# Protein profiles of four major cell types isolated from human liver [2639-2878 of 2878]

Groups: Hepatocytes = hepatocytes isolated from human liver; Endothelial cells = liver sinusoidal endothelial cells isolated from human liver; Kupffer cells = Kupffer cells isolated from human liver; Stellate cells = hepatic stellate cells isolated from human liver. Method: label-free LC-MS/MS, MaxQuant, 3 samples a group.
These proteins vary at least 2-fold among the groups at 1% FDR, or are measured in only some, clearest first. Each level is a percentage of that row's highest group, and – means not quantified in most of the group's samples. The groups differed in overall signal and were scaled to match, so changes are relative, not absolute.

Gene name,Hepatocytes,Endothelial cells,Kupffer cells,Stellate cells
GIMAP7,–,33,100,–
PSMD1,74,100,42,90
RPS27L,95,72,43,100
NCLN,100,56,43,92
USO1,100,57,45,81
RTN3,100,43,95,98
SERPINB2,–,42,33,100
P3H4,–,34,–,100
IDH3A,100,44,87,43
RPS4X,100,61,44,58
RHOA,45,57,100,69
R3HCC1,100,95,–,46
ATP1B3,–,67,39,100
CLDN5,–,100,33,–
ACTN4,51,47,45,100
GOLT1B,96,45,–,100
SLC9A1,–,52,–,100
PPP1R18,–,75,38,100
BLVRA,–,84,100,49
BCAR1,–,100,–,39
COPB1,89,89,50,100
SPECC1L,–,44,–,100
GPX8,–,45,–,100
ITPRIP,–,37,44,100
TNFAIP2,–,30,100,33
PLCB3,–,100,31,71
ADAM9,–,61,31,100
UCHL1,–,42,–,100
TRPV2,–,43,45,100
SULT1B1,100,34,52,–
SH3BP4,–,35,–,100
KIF2A,–,66,34,100
PKN1,–,70,100,48
UBLCP1,–,58,35,100
MICAL1,–,42,100,76
MTHFD2,–,40,70,100
TSTD1,100,–,48,–
AFAP1,–,49,–,100
GIMAP4,–,44,100,–
VNN1,75,–,100,46
GABARAPL2,–,47,100,51
SYNM,–,100,–,58
PTPN12,–,100,92,39
MALL,–,46,–,100
NXN,–,100,–,71
TUBB3,–,77,–,100
KANK3,–,100,46,–
PRKCH,–,36,100,–
TTR,100,–,51,–
VCAN,–,–,100,71
OXCT1,–,72,100,52
CDC42BPA,–,74,–,100
CUL7,–,49,–,100
JAM3,–,64,–,100
TMEM65,–,58,62,100
INPPL1,–,53,97,100
NID2,–,100,61,82
LY75,75,–,100,–
CYRIA,–,60,100,–
PROCR,–,100,–,69
PEA15,–,59,55,100
PTPN14,–,58,100,56
PAPSS1,–,100,55,81
UAP1,58,100,–,91
SMTN,–,85,–,100
CLDN11,–,66,–,100
GALNT7,–,84,100,68
SLC44A2,–,74,100,63
CAVIN3,–,65,–,100
GFPT2,–,100,–,78
ITGA2,–,81,–,100
SLC12A9,–,79,74,100
PHLDB1,–,100,–,75
TANC1,–,83,–,100
SERPINA3,100,–,97,–
MGARP,–,–,–,100
GZMM,–,–,100,–
RBP5,100,–,–,–
GCHFR,100,–,–,–
CEACAM8,–,–,100,–
NLRC3,–,100,–,–
TLR1,–,–,100,–
SGCD,–,–,–,100
SIGLEC5,–,–,100,–
CFP,–,–,100,–
HOOK1,100,–,–,–
APOBR,–,–,100,–
PADI2,–,–,100,–
CIDEB,100,–,–,–
FCER1G,–,–,100,–
NCF4,–,–,100,–
UQCRH/UQCRHL,100,–,–,–
GRAMD2B,–,–,–,100
PLCB2,–,–,100,–
PEX11A,100,–,–,–
DDC,100,–,–,–
VAV1,–,–,100,–
PRAM1,–,–,100,–
H0YL77,100,–,–,–
S100P,–,–,100,–
RNASE6,–,–,100,–
CLRN3,100,–,–,–
GZMA,–,–,100,–
LYZ,–,–,100,–
ATP8A1,–,–,100,–
RIN3,–,–,100,–
MAP7,100,–,–,–
CD53,–,–,100,–
PRF1,–,–,100,–
ATP2A3,–,–,100,–
ARHGAP30,–,–,100,–
A6NM71,–,–,–,100
EPM2A,100,–,–,–
RPL22L1,–,100,–,–
ESRRB/ESRRG,100,–,–,–
ESRP2,100,–,–,–
GOLT1A,100,–,–,–
SKAP2,–,–,100,–
MS4A3,–,–,100,–
CYP4F12,100,–,–,–
CRISP3,–,–,100,–
LILRB1,–,–,100,–
NAIP,–,–,100,–
NCF2,–,–,100,–
MOCS1,100,–,–,–
PARVG,–,–,100,–
FCN1,–,–,100,–
CYP39A1,100,–,–,–
GPX2,100,–,–,–
MNDA,–,–,100,–
HSD3B7,100,–,–,–
CYP2C19,100,–,–,–
CEMIP,–,–,–,100
DOCK2,–,–,100,–
RGN,100,–,–,–
ACAP1,–,–,100,–
TJP3,100,–,–,–
PLEKHA6,100,–,–,–
FGR,–,–,100,–
MSR1,–,–,100,–
LMOD1,–,–,–,100
GLUD2,100,–,–,–
SLC40A1,–,–,100,–
S100A12,–,–,100,–
LSP1,–,–,100,–
NCF1/NCF1B/NCF1C,–,–,100,–
TMEM82,100,–,–,–
SLC19A3,100,–,–,–
PRODH,100,–,–,–
MCEMP1,–,–,100,–
SDS,100,–,–,–
FPR3,–,–,100,–
ASPG,100,–,–,–
ACADL,100,–,–,–
BIN2,–,–,100,–
CYP2C18,100,–,–,–
CD209,–,–,100,–
LCN2,–,–,100,–
ADGRG3,–,–,100,–
SIGLEC9,–,–,100,–
CA4,–,–,100,–
RBKS,100,–,–,–
ANXA9,100,–,–,–
HVCN1,–,–,100,–
EVI2B,–,–,100,–
NFASC,–,–,–,100
DOK2,–,–,100,–
VNN2,–,–,100,–
GYG2,100,–,–,–
GDA,100,–,–,–
F2,100,–,–,–
WDFY4,–,–,100,–
NCKAP1L,–,–,100,–
AS3MT,100,–,–,–
NADK,–,–,100,–
KLKB1,100,–,–,–
HK3,–,–,100,–
WAS,–,–,100,–
CNN1,–,–,–,100
LSR,100,–,–,–
NLRC4,–,–,100,–
COL14A1,–,–,–,100
ACOT12,100,–,–,–
CAMSAP3,100,–,–,–
ARHGAP29,–,100,–,–
CCDC88B,–,–,100,–
DEF6,–,–,100,–
VSIG4,–,–,100,–
TRAF3IP3,–,–,100,–
RAB17,100,–,–,–
FCGR3A,–,–,100,–
STX11,–,–,100,–
GZMH,–,–,100,–
LILRA3,–,–,100,–
LTB4R,–,–,100,–
RAB39A,–,–,100,–
PTPRCAP,–,–,100,–
SYK,–,–,100,–
ANTXR1,–,–,–,100
AFMID,100,–,–,–
CAMP,–,–,100,–
FGGY,100,–,–,–
PLEKHA7,100,–,–,–
CLC,–,–,100,–
FABP4,–,100,–,–
ALOX5,–,–,100,–
PRG3,–,–,100,–
CFHR2,100,–,–,–
PADI4,–,–,100,–
IDS,–,–,100,–
TLR8,–,–,100,–
PTPRC,–,–,100,–
GCA,–,–,100,–
BTK,–,–,100,–
CD33,–,–,100,–
SPN,–,–,100,–
FCGR1A,–,–,100,–
PGLYRP1,–,–,100,–
PCK1,100,–,–,–
FGD2,–,–,100,–
MYO5B,100,–,–,–
ITGAL,–,–,100,–
XDH,100,–,–,–
CDA,–,–,100,–
CR1,–,–,100,–
ITGA7,–,–,–,100
PLBD1,–,–,100,–
FYB1,–,–,100,–
FCGBP,–,–,100,–
AOAH,–,–,100,–
LILRB5,–,–,100,–
MMP8,–,–,100,–
SYNC,–,–,–,100
CD38,–,–,100,–
PLEK,–,–,100,–
IGHG3,–,–,100,–
LILRB2,–,–,100,–
SIGLEC7,–,–,100,–
RETN,–,–,100,–
TLR2,–,–,100,–